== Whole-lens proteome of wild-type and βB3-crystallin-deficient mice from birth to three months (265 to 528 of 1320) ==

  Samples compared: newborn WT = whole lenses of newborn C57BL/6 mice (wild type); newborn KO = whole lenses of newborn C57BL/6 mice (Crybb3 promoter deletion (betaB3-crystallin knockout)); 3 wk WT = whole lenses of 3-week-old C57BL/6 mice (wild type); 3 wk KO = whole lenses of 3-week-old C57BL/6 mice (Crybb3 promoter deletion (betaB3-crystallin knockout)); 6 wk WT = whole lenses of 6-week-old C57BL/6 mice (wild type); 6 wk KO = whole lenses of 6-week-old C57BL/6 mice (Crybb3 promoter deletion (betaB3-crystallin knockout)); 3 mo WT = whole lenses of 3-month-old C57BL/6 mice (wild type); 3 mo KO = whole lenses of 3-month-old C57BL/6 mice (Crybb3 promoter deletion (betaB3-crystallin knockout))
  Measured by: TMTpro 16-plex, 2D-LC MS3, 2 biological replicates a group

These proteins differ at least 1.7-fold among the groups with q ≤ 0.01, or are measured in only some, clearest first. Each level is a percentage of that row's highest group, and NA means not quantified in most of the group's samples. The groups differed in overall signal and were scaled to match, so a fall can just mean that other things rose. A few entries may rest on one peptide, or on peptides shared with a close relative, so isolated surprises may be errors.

Gene	Accession	Protein	newborn WT	newborn KO	3 wk WT	3 wk KO	6 wk WT	6 wk KO	3 mo WT	3 mo KO
Dhx36	Q8VHK9	ATP-dependent DNA/RNA helicase DHX36	100	85	38	37	25	35	34	33
Ephx2	P34914	Bifunctional epoxide hydrolase 2	33	38	57	66	81	84	93	100
G3bp1	P97855	Ras GTPase-activating protein-binding protein 1	100	91	69	57	42	46	33	35
Sf3b1	Q99NB9	Splicing factor 3B subunit 1	100	82	54	40	44	29	42	27
Cisd2	Q9CQB5	CDGSH iron-sulfur domain-containing protein 2	99	100	44	33	22	24	26	18
Hsd17b12	O70503	Very-long-chain 3-oxoacyl-CoA reductase	100	83	41	37	26	31	29	33
Gsta4	P24472	Glutathione S-transferase A4	32	25	51	43	83	77	94	100
Rpl19	P84099	Large ribosomal subunit protein eL19	100	92	58	56	43	47	36	39
Sarnp	Q9D1J3	SAP domain-containing ribonucleoprotein	100	70	38	32	31	31	25	26
H4c1	P62806	Histone H4	100	65	29	25	21	21	17	16
Lyz2	P08905	Lysozyme C-2	17	19	54	53	70	50	100	69
Khdrbs1	Q60749	KH domain-containing, RNA-binding, signal transduction-associated protein 1	100	82	46	40	38	34	32	30
Srsf5	O35326	Serine/arginine-rich splicing factor 5	100	72	54	50	61	12	22	NA
Ctsd	P18242	Cathepsin D	86	100	40	37	31	32	31	29
Slc7a5	Q9Z127	Large neutral amino acids transporter small subunit 1	100	86	48	38	38	30	35	31
Asrgl1	Q8C0M9	Isoaspartyl peptidase/L-asparaginase	35	35	66	68	100	80	98	91
Lrpap1	P55302	Alpha-2-macroglobulin receptor-associated protein	80	100	78	74	39	46	25	31
Dlat	Q8BMF4	Dihydrolipoyllysine-residue acetyltransferase component of pyruvate dehydrogenase complex, mitochondrial	100	88	44	34	30	32	27	24
Hycc1	Q6P9N1	Hyccin	14	16	NA	37	75	50	100	NA
Dync1i1	O88485	Cytoplasmic dynein 1 intermediate chain 1	29	32	67	80	92	93	100	91
Erh	P84089	Enhancer of rudimentary homolog	100	81	50	47	37	39	29	26
Fkbp4	P30416	Peptidyl-prolyl cis-trans isomerase FKBP4	100	88	57	58	45	43	36	36
B9d2	Q3UK10	B9 domain-containing protein 2	30	37	71	59	80	88	99	100
Ndufa13	Q9ERS2	NADH dehydrogenase [ubiquinone] 1 alpha subcomplex subunit 13	37	42	66	77	81	94	89	100
Elavl1	P70372	ELAV-like protein 1	100	79	50	44	36	38	31	28
Hsp90b1	P08113	Endoplasmin	100	85	51	47	41	40	38	38
Gyg1	Q9R062	Glycogenin-1	37	40	68	73	87	87	99	100
Sec24b	Q80ZX0	Sec24 related gene family, member B (S. cerevisiae)	100	91	59	51	38	52	24	37
Lemd2	Q6DVA0	LEM domain-containing protein 2	29	33	77	64	100	82	98	85
H1-3	P43277	Histone H1.3	100	59	26	27	23	20	NA	13
Srsf2	Q62093	Serine/arginine-rich splicing factor 2	100	76	47	43	36	30	19	29
Hnrnpr	Q8VHM5	Heterogeneous nuclear ribonucleoprotein R	100	93	64	57	48	49	34	33
Arfgap1	Q9EPJ9	ADP-ribosylation factor GTPase-activating protein 1	96	100	67	67	36	44	22	29
Zbtb8os	Q505B7	Protein archease	36	43	63	84	83	97	87	100
Arvcf	P98203	Splicing regulator ARVCF	32	42	71	68	85	77	100	89
Tppp3	Q9CRB6	Tubulin polymerization-promoting protein family member 3	30	38	60	76	89	100	74	85
Nop58	Q6DFW4	Nucleolar protein 58	100	83	53	48	42	43	43	35
Fam136a	Q9CR98	Protein FAM136A	100	83	46	33	21	23	27	25
Pum1	Q80U78	Pumilio homolog 1	100	78	42	24	34	14	34	14
Mob3b	Q8VE04	MOB kinase activator 3B	25	27	71	74	78	84	90	100
Hspe1	Q64433	10 kDa heat shock protein, mitochondrial	69	70	62	100	48	86	37	50
Hint1	P70349	Adenosine 5'-monophosphoramidase HINT1	34	36	65	68	78	81	88	100
Cryz	P47199	Quinone oxidoreductase	35	42	69	73	87	93	87	100
Dnajc7	Q9QYI3	DnaJ homolog subfamily C member 7	100	98	64	56	49	44	39	38
Rplp1	P47955	Large ribosomal subunit protein P1	99	100	98	85	67	46	35	32
Chchd2	Q9D1L0	Coiled-coil-helix-coiled-coil-helix domain-containing protein 2	100	99	56	59	24	35	24	31
Galns	Q571E4	N-acetylgalactosamine-6-sulfatase	75	100	49	56	27	39	22	35
Nudt14	Q9D142	Uridine diphosphate glucose pyrophosphatase NUDT14	29	28	57	82	80	91	98	100
Prelid1	Q8R107	PRELI domain-containing protein 1, mitochondrial	31	36	59	64	78	83	86	100
Cyc1	Q9D0M3	Cytochrome c1, heme protein, mitochondrial	100	92	61	55	41	45	37	41
Hsd17b10	O08756	3-hydroxyacyl-CoA dehydrogenase type-2	100	94	60	61	42	44	32	37
Pithd1	Q8BWR2	PITH domain-containing protein 1	25	28	67	72	91	64	99	100
Hagh	Q99KB8	Hydroxyacylglutathione hydrolase, mitochondrial	37	40	51	73	68	85	80	100
Ubqln2	Q9QZM0	Ubiquilin-2	100	83	47	49	37	44	22	38
Paics	Q9DCL9	Bifunctional phosphoribosylaminoimidazole carboxylase/phosphoribosylaminoimidazole succinocarboxamide synthetase	39	43	83	97	97	100	96	95
Fhl1	P97447	Four and a half LIM domains protein 1	40	36	57	64	75	80	85	100
Sptb	P15508	Spectrin beta chain, erythrocytic	36	42	66	67	86	81	100	88
Sf3b3	Q921M3	Splicing factor 3B subunit 3	100	81	48	41	32	34	32	35
Ndufv2	Q9D6J6	NADH dehydrogenase [ubiquinone] flavoprotein 2, mitochondrial	100	94	49	40	35	33	27	28
Gstm4	Q8R5I6	Glutathione S-transferase Mu 4	27	30	51	57	69	71	85	100
Hcfc1	Q61191	Host cell factor 1	100	75	37	36	32	28	22	21
Anxa4	P97429	Annexin A4	24	25	40	28	52	63	91	100
Lims1	Q99JW4	LIM and senescent cell antigen-like-containing domain protein 1	35	37	97	87	94	76	100	83
Hyou1	Q9JKR6	Hypoxia up-regulated protein 1	100	87	53	50	36	43	35	34
Decr1	Q9CQ62	2,4-dienoyl-CoA reductase [(3E)-enoyl-CoA-producing], mitochondrial	100	100	63	51	36	45	32	33
Rpl28	P41105	Large ribosomal subunit protein eL28	100	96	59	65	45	45	38	39
Hspb2	Q99PR8	Heat shock protein beta-2	23	31	64	69	83	100	82	97
Cbx3	P23198	Chromobox protein homolog 3	100	75	38	31	30	32	25	23
Snrpg	P62309	Small nuclear ribonucleoprotein G	100	83	45	38	33	34	30	28
Psmb3	Q9R1P1	Proteasome subunit beta type-3	38	42	59	66	72	76	85	100
Ybx1	P62960	Y-box-binding protein 1	100	94	65	52	31	31	22	16
Hnrnph1	O35737	Heterogeneous nuclear ribonucleoprotein H	100	81	55	50	33	39	37	16
Lima1	Q9ERG0	LIM domain and actin-binding protein 1	29	30	58	62	88	87	94	100
Shoc2	O88520	Leucine-rich repeat protein SHOC-2	28	18	48	56	33	72	100	95
Gclm	O09172	Glutamate--cysteine ligase regulatory subunit	37	39	56	63	78	80	92	100
Rnf25	Q9QZR0	E3 ubiquitin-protein ligase RNF25	71	100	36	37	21	30	24	29
Suclg1	Q9WUM5	Succinate--CoA ligase [ADP/GDP-forming] subunit alpha, mitochondrial	100	95	62	51	43	41	34	35
H1-2	P15864	Histone H1.2	100	53	28	21	25	20	16	19
Khsrp	Q3U0V1	Far upstream element-binding protein 2	100	63	33	27	30	25	17	19
Snrpc	Q62241	U1 small nuclear ribonucleoprotein C	100	71	39	29	27	21	20	17
Sf3a1	Q8K4Z5	Splicing factor 3A subunit 1	100	69	37	30	28	24	22	24
Prkcsh	O08795	Glucosidase 2 subunit beta	100	90	48	40	27	29	36	31
Hmgcl	P38060	Hydroxymethylglutaryl-CoA lyase, mitochondrial	100	99	69	51	32	37	24	NA
Atp5f1c	Q91VR2	ATP synthase F(1) complex subunit gamma, mitochondrial	100	91	46	39	33	33	31	28
Fbn2	Q61555	Fibrillin-2	100	88	34	25	26	22	26	33
Coro2b	Q8BH44	Coronin-2B	37	47	63	73	75	80	88	100
Idh3a	Q9D6R2	Isocitrate dehydrogenase [NAD] subunit alpha, mitochondrial	100	81	70	43	43	36	43	25
Mdh1	P14152	Malate dehydrogenase, cytoplasmic	42	42	61	66	79	84	88	100
Ftl1	P29391	Ferritin light chain 1	20	17	23	20	100	26	25	14
Cav1	P49817	Caveolin-1	28	35	43	69	84	67	73	100
Jup	Q02257	Junction plakoglobin	33	27	56	76	62	62	100	85
Necap2	Q9D1J1	Adaptin ear-binding coat-associated protein 2	38	39	79	100	85	98	66	62
Cnbp	P53996	CCHC-type zinc finger nucleic acid binding protein	100	96	77	69	58	54	38	34
Dkk3	Q9QUN9	Dickkopf-related protein 3	62	100	54	45	41	32	25	26
Gdpd1	Q9CRY7	Lysophospholipase D GDPD1	100	84	39	20	25	19	20	17
Sae1	Q9R1T2	SUMO-activating enzyme subunit 1	100	80	49	35	33	36	33	35
Sart1	Q9Z315	U4/U6.U5 tri-snRNP-associated protein 1	100	79	44	33	30	30	41	11
Ddah1	Q9CWS0	N(G),N(G)-dimethylarginine dimethylaminohydrolase 1	28	30	50	55	71	78	78	100
Hebp2	Q9WU63	Heme-binding protein 2	31	41	77	88	89	100	93	98
Yme1l1	O88967	ATP-dependent zinc metalloprotease YME1L1	100	94	53	39	19	35	18	NA
Mecr	Q9DCS3	Enoyl-[acyl-carrier-protein] reductase, mitochondrial	73	100	51	52	30	31	23	23
Gsto1	O09131	Glutathione S-transferase omega-1	34	37	53	48	74	70	96	100
Atp1b1	P14094	Sodium/potassium-transporting ATPase subunit beta-1	33	30	74	67	100	89	90	85
Nnt	Q61941	NAD(P) transhydrogenase, mitochondrial	100	48	37	31	28	21	23	27
Mettl26	Q9DCS2	Methyltransferase-like 26	41	41	56	49	88	70	100	94
Prxl2b	Q9DB60	Prostamide/prostaglandin F synthase	36	37	65	68	97	100	97	100
Snrpb2	Q9CQI7	U2 small nuclear ribonucleoprotein B''	100	75	37	34	36	32	28	25
Cald1	E9QA15	Caldesmon 1	100	93	67	60	47	49	38	43
Capns1	O88456	Calpain small subunit 1	36	39	62	72	82	84	96	100
Nt5dc2	A0A2I3BR81	5'-nucleotidase domain containing 2	100	84	52	45	44	45	35	42
Acat1	Q8QZT1	Acetyl-CoA acetyltransferase, mitochondrial	100	74	42	40	36	29	23	20
Thrap3	Q569Z6	Thyroid hormone receptor-associated protein 3	100	80	35	37	42	17	35	40
Odr4	Q4PJX1	Protein odr-4 homolog	94	100	42	48	31	29	22	27
Chid1	Q922Q9	Chitinase domain-containing protein 1	100	87	41	43	38	32	31	33
Top1	Q04750	DNA topoisomerase 1	100	73	38	36	36	23	32	32
Chn1	Q91V57	N-chimaerin	28	29	59	62	70	90	90	100
Sec61a1	P61620	Protein transport protein Sec61 subunit alpha isoform 1	100	86	49	46	33	45	34	40
Fbxo25	Q9D2Y6	F-box only protein 25	27	29	36	53	54	60	68	100
Mdp1	Q9D967	Magnesium-dependent phosphatase 1	25	36	70	68	87	96	100	99
Pmpcb	Q9CXT8	Mitochondrial-processing peptidase subunit beta	100	97	44	42	28	33	33	27
Rps9	Q6ZWN5	Small ribosomal subunit protein uS4	100	88	51	54	37	39	37	41
Rps2	P25444	Small ribosomal subunit protein uS5	100	95	63	67	49	50	42	47
Tm9sf4	Q8BH24	Transmembrane 9 superfamily member 4	95	100	47	43	20	31	23	26
Rps23	P62267	Small ribosomal subunit protein uS12	46	39	59	57	90	80	99	100
Stau1	Q9Z108	Double-stranded RNA-binding protein Staufen homolog 1	99	100	52	65	49	18	18	32
Pcbd2	Q9CZL5	Pterin-4-alpha-carbinolamine dehydratase 2	26	22	45	72	59	66	78	100
Cbr1	P48758	Carbonyl reductase [NADPH] 1	41	45	79	80	92	100	92	99
Nol3	Q9D1X0	Nucleolar protein 3	23	30	72	69	99	86	100	75
Pebp1	P70296	Phosphatidylethanolamine-binding protein 1	39	39	71	77	85	100	90	99
Stat3	P42227	Signal transducer and activator of transcription 3	36	31	54	52	89	73	100	100
Prss3b	Q9CPN9	RIKEN cDNA 2210010C04 gene	29	31	54	57	86	98	100	90
Rac1	P63001	Ras-related C3 botulinum toxin substrate 1	43	42	62	62	81	77	100	91
Ergic1	Q9DC16	Endoplasmic reticulum-Golgi intermediate compartment protein 1	100	95	59	47	46	43	47	38
Exoc6	Q8R313	Exocyst complex component 6	99	100	65	85	45	69	20	40
Abcf2	Q99LE6	ATP-binding cassette sub-family F member 2	100	82	41	25	17	28	21	34
Tmx1	Q8VBT0	Thioredoxin-related transmembrane protein 1	100	97	63	51	36	48	28	35
Rpl13a	P19253	Large ribosomal subunit protein uL13	100	84	52	59	40	39	34	42
Dsp	E9Q557	Desmoplakin	25	28	68	90	67	70	100	89
Pakap	O54931	PALM2-AKAP2 fusion protein	37	38	82	77	100	88	93	77
Tecr	Q9CY27	Very-long-chain enoyl-CoA reductase	100	93	55	51	39	43	39	37
Rpn1	Q91YQ5	Dolichyl-diphosphooligosaccharide--protein glycosyltransferase subunit 1	100	96	61	51	40	43	40	40
Immt	Q8CAQ8	MICOS complex subunit Mic60	100	89	48	41	40	38	36	39
Larp4	Q8BWW4	La-related protein 4	100	98	85	76	33	40	10	18
Ssbp1	Q9CYR0	Single-stranded DNA-binding protein, mitochondrial	100	94	48	49	29	54	43	34
Akap8l	Q9R0L7	A-kinase anchor protein 8-like	66	100	46	45	29	18	NA	NA
Grpel1	Q99LP6	GrpE protein homolog 1, mitochondrial	99	100	60	61	40	49	29	28
Sfpq	Q8VIJ6	Splicing factor, proline- and glutamine-rich	100	75	46	41	41	34	37	29
Tufm	Q8BFR5	Elongation factor Tu, mitochondrial	100	99	47	42	39	37	30	39
Mtarc2	Q922Q1	Mitochondrial amidoxime reducing component 2	89	100	78	70	43	54	42	17
Tes	P47226	Testin	32	30	61	80	100	67	96	85
H1-1	P43275	Histone H1.1	100	48	19	19	16	15	13	13
Npepps	Q11011	Puromycin-sensitive aminopeptidase	47	45	67	68	81	82	96	100
H1-5	P43276	Histone H1.5	100	58	26	21	19	19	19	17
Tent5c	Q5SSF7	Terminal nucleotidyltransferase 5C	23	34	59	68	85	76	100	76
Fis1	Q9CQ92	Mitochondrial fission 1 protein	100	95	60	59	42	42	36	36
Adi1	Q99JT9	Acireductone dioxygenase	35	41	53	70	100	86	53	76
Aco2	Q99KI0	Aconitate hydratase, mitochondrial	99	100	64	58	42	44	33	35
Sltm	Q8CH25	SAFB-like transcription modulator	100	77	24	17	36	22	27	33
Fn3krp	Q8K274	Ketosamine-3-kinase	40	46	72	73	81	82	100	97
Ptbp1	P17225	Polypyrimidine tract-binding protein 1	100	79	56	45	34	39	31	26
Sat2	Q6P8J2	Thialysine N-epsilon-acetyltransferase	24	31	45	47	69	64	84	100
Cat	P24270	Catalase	44	42	63	62	100	80	99	83
Cd2bp2	Q9CWK3	CD2 antigen cytoplasmic tail-binding protein 2	100	87	77	42	35	59	23	30
Sirt2	Q8VDQ8	NAD-dependent protein deacetylase sirtuin-2	37	42	64	76	79	79	98	100
Pabpc1	P29341	Polyadenylate-binding protein 1	100	96	93	88	64	65	45	43
Arhgap31	A6X8Z5	Rho GTPase-activating protein 31	27	42	65	66	81	78	100	88
Cpne7	Q0VE82	Copine-7	100	90	43	32	27	20	27	NA
Smarcad1	Q04692	SWI/SNF-related matrix-associated actin-dependent regulator of chromatin subfamily A containing DEAD/H box 1	100	66	23	17	NA	19	17	31
Ube2o	Q6ZPJ3	(E3-independent) E2 ubiquitin-conjugating enzyme UBE2O	38	44	94	93	100	92	94	89
Serpinb6b	O08804	NK13	31	26	47	31	45	53	100	67
Ubap2l	Q80X50	Ubiquitin-associated protein 2-like	100	84	55	42	32	36	25	26
Rpl29	P47915	Large ribosomal subunit protein eL29	100	86	62	64	38	49	29	34
Slc38a3	Q9DCP2	Sodium-coupled neutral amino acid transporter 3	27	27	69	69	100	77	90	98
Pcm1	Q9R0L6	Pericentriolar material 1 protein	87	100	76	63	47	45	18	49
Ift22	Q9DAI2	Intraflagellar transport protein 22 homolog	17	19	38	46	53	56	66	100
Slc16a1	P53986	Monocarboxylate transporter 1	100	87	44	33	53	35	19	15
Stt3a	P46978	Dolichyl-diphosphooligosaccharide--protein glycosyltransferase subunit STT3A	100	86	49	46	36	39	35	34
Lsm7	Q9CQQ8	U6 snRNA-associated Sm-like protein LSm7	100	77	88	57	77	46	83	31
Hnrnpll	Q921F4	Heterogeneous nuclear ribonucleoprotein L-like	100	70	38	36	30	22	21	25
Man2c1	Q91W89	Alpha-mannosidase 2C1	41	41	66	63	83	81	93	100
Dnajb11	Q99KV1	DnaJ homolog subfamily B member 11	94	100	68	68	50	50	37	36
Ak2	Q9WTP6	Adenylate kinase 2, mitochondrial	100	97	52	49	40	41	41	38
Prrc2a	Q7TSC1	Protein PRRC2A	100	87	38	43	21	49	21	38
Shmt2	Q9CZN7	Serine hydroxymethyltransferase, mitochondrial	100	66	49	38	29	30	34	26
Anp32e	P97822	Acidic leucine-rich nuclear phosphoprotein 32 family member E	100	76	41	27	37	29	23	27
Pdia6	Q922R8	Protein disulfide-isomerase A6	100	99	67	64	42	49	46	45
Ak1	Q9R0Y5	Adenylate kinase isoenzyme 1	31	39	65	68	87	85	91	100
Hk2	O08528	Hexokinase-2	100	77	55	44	48	41	33	29
Slc2a1	P17809	Solute carrier family 2, facilitated glucose transporter member 1	100	74	44	31	38	38	29	23
Dtd1	Q9DD18	D-aminoacyl-tRNA deacylase 1	34	39	64	58	70	81	96	100
Stoml2	Q99JB2	Stomatin-like protein 2, mitochondrial	100	87	46	36	14	34	33	33
Uqcrc2	Q9DB77	Cytochrome b-c1 complex subunit 2, mitochondrial	100	90	44	41	36	39	36	40
Atg3	Q9CPX6	Ubiquitin-like-conjugating enzyme ATG3	36	39	67	81	87	100	88	87
Rabggta	Q9JHK4	Geranylgeranyl transferase type-2 subunit alpha	23	28	50	43	88	81	100	92
Gpx4	O70325	Phospholipid hydroperoxide glutathione peroxidase GPX4	41	39	73	74	89	78	97	100
Rcn2	Q8BP92	Reticulocalbin-2	99	100	71	54	42	39	31	22
Iqca1	Q9CUL5	Dynein regulatory complex protein 11	13	22	27	32	86	67	100	91
Safb	D3YXK2	Scaffold attachment factor B1	100	87	51	44	33	27	28	34
Hnrnpm	Q9D0E1	Heterogeneous nuclear ribonucleoprotein M	100	78	49	40	40	38	36	37
Mocs2	Q9Z223	Molybdopterin synthase catalytic subunit	30	37	94	81	100	75	100	72
Ufl1	Q8CCJ3	E3 UFM1-protein ligase 1	95	100	62	55	45	40	31	34
Ahcyl2	Q68FL4	Putative adenosylhomocysteinase 3	34	38	55	58	81	61	92	100
Fscn1	Q61553	Fascin	100	81	78	66	50	44	45	38
Wfs1	P56695	Wolframin	28	30	40	33	61	59	89	100
Prmt1	Q9JIF0	Protein arginine N-methyltransferase 1	100	88	53	49	42	43	44	42
Strip1	Q8C079	Striatin-interacting protein 1	98	100	70	65	47	53	41	36
Acadm	P45952	Medium-chain specific acyl-CoA dehydrogenase, mitochondrial	100	92	52	49	41	42	37	33
Apex1	P28352	DNA repair nuclease/redox regulator APEX1	100	90	59	53	41	43	34	35
Birc7	A2AWP0	Baculoviral IAP repeat-containing protein 7	26	20	82	79	100	90	48	26
Nufip2	Q5F2E7	FMR1-interacting protein NUFIP2	88	100	44	26	19	51	15	NA
Ddx6	P54823	Probable ATP-dependent RNA helicase DDX6	100	93	51	47	38	42	36	38
Col4a6	B1AVK5	Collagen, type IV, alpha 6	23	22	63	93	89	74	100	79
Hspb6	Q5EBG6	Heat shock protein beta-6	36	44	99	100	64	75	52	27
Tm9sf2	P58021	Transmembrane 9 superfamily member 2	100	91	56	37	32	33	32	29
Rbm3	O89086	RNA-binding protein 3	100	98	37	33	28	23	15	18
Akr1a1	Q9JII6	Aldo-keto reductase family 1 member A1	43	50	77	86	85	91	83	100
Nek7	Q9ES74	Serine/threonine-protein kinase Nek7	39	42	71	73	94	91	96	100
Map1b	P14873	Microtubule-associated protein 1B	100	96	55	54	47	43	38	40
Fkbp5	Q64378	Peptidyl-prolyl cis-trans isomerase FKBP5	100	81	37	41	26	18	18	13
Ogdh	Q60597	2-oxoglutarate dehydrogenase complex component E1	100	99	61	54	51	43	47	47
Rsl1d1	Q8BVY0	Ribosomal L1 domain-containing protein 1	100	80	33	26	25	28	27	47
Txndc5	Q91W90	Thioredoxin domain-containing protein 5	100	89	56	52	41	41	37	33
Rpl22l1	Q9D7S7	Ribosomal protein eL22-like 1	100	95	59	57	43	42	40	38
Acadl	P51174	Long-chain specific acyl-CoA dehydrogenase, mitochondrial	100	99	55	46	35	42	29	36
Nucb1	Q02819	Nucleobindin-1	100	92	53	36	34	26	35	27
H2bc14	P10854	Histone H2B type 1-M	100	59	27	22	20	20	17	16
Ckap4	Q8BMK4	Cytoskeleton-associated protein 4	100	88	73	72	50	56	39	39
Ik	Q9Z1M8	Protein Red	100	87	49	43	33	22	NA	26
Mcc	G3UW40	Mutated in colorectal cancers	21	19	45	62	100	52	66	62
Eif4a2	P10630	Eukaryotic initiation factor 4A-II	37	35	76	73	94	100	97	97
Cavin1	O54724	Caveolae-associated protein 1	33	36	78	76	88	69	82	100
Fign	Q9ERZ6	Fidgetin	26	29	41	36	60	60	100	78
Atxn10	P28658	Ataxin-10	100	95	68	56	47	47	45	40
Ccar2	Q8VDP4	Cell cycle and apoptosis regulator protein 2	100	68	33	28	31	24	25	32
Itgb1	P09055	Integrin beta-1	100	89	63	51	50	49	39	42
Pfkp	Q9WUA3	ATP-dependent 6-phosphofructokinase, platelet type	24	27	49	52	85	72	84	100
Lancl1	O89112	Glutathione S-transferase LANCL1	34	37	52	57	68	82	97	100
Lman2l	P59481	VIP36-like protein	84	100	70	56	49	52	30	28
Eef1b	O70251	Elongation factor 1-beta	91	100	97	100	71	74	45	39
Edf1	Q9JMG1	Endothelial differentiation-related factor 1	93	99	94	100	63	72	31	34
Mdh2	P08249	Malate dehydrogenase, mitochondrial	100	92	64	56	49	44	40	42
Tbcb	Q9D1E6	Tubulin-folding cofactor B	42	52	78	99	87	100	81	88
Osbpl11	Q8CI95	Oxysterol-binding protein-related protein 11	83	100	70	64	43	42	38	32
Snrpd2	P62317	Small nuclear ribonucleoprotein Sm D2	100	78	44	39	40	38	37	40
Pfkm	P47857	ATP-dependent 6-phosphofructokinase, muscle type	39	21	56	49	84	93	97	100
Bfsp2	Q6NVD9	Phakinin	33	43	86	93	94	84	100	87
Dlgap4	B1AZP2	Disks large-associated protein 4	78	75	78	100	60	73	33	39
Ivns1abp	Q920Q8	Influenza virus NS1A-binding protein homolog	60	42	84	67	97	79	100	72
Cyp51a1	Q8K0C4	Lanosterol 14-alpha demethylase	100	72	39	21	32	31	30	30
Snta1	Q61234	Alpha-1-syntrophin	41	52	75	94	85	100	88	93
Pycr2	Q922Q4	Pyrroline-5-carboxylate reductase 2	100	86	54	52	44	43	38	39
Q91V76	Q91V76	Ester hydrolase C11orf54 homolog	45	42	60	60	74	80	91	100
Actb	P60710	Actin, cytoplasmic 1	44	48	69	70	84	82	100	98
H2bc21	Q64524	Histone H2B type 2-E	100	79	46	43	36	41	31	30
Hspa5	P20029	Endoplasmic reticulum chaperone BiP	100	86	56	52	44	46	45	46
Crybb1	Q9WVJ5	Beta-crystallin B1	38	47	82	89	91	89	98	100
Erich5	Q8K0S2	Glutamate-rich protein 5	32	35	83	83	100	91	89	76
Snrpd3	P62320	Small nuclear ribonucleoprotein Sm D3	100	77	45	38	33	32	30	33
Poglut1	Q8BYB9	Protein O-glucosyltransferase 1	100	92	47	54	32	38	22	29
Lsm4	Q9QXA5	U6 snRNA-associated Sm-like protein LSm4	100	88	66	59	53	62	48	35
Srsf6	Q3TWW8	Serine/arginine-rich splicing factor 6	100	75	49	51	40	41	36	35
Tmx4	Q8C0L0	Thioredoxin-related transmembrane protein 4	100	87	43	42	40	41	25	19
Pgm5	Q8BZF8	Phosphoglucomutase-like protein 5	44	45	72	73	85	83	94	100
Klhdc8b	Q9D2D9	Kelch domain-containing protein 8B	32	39	55	57	75	91	76	100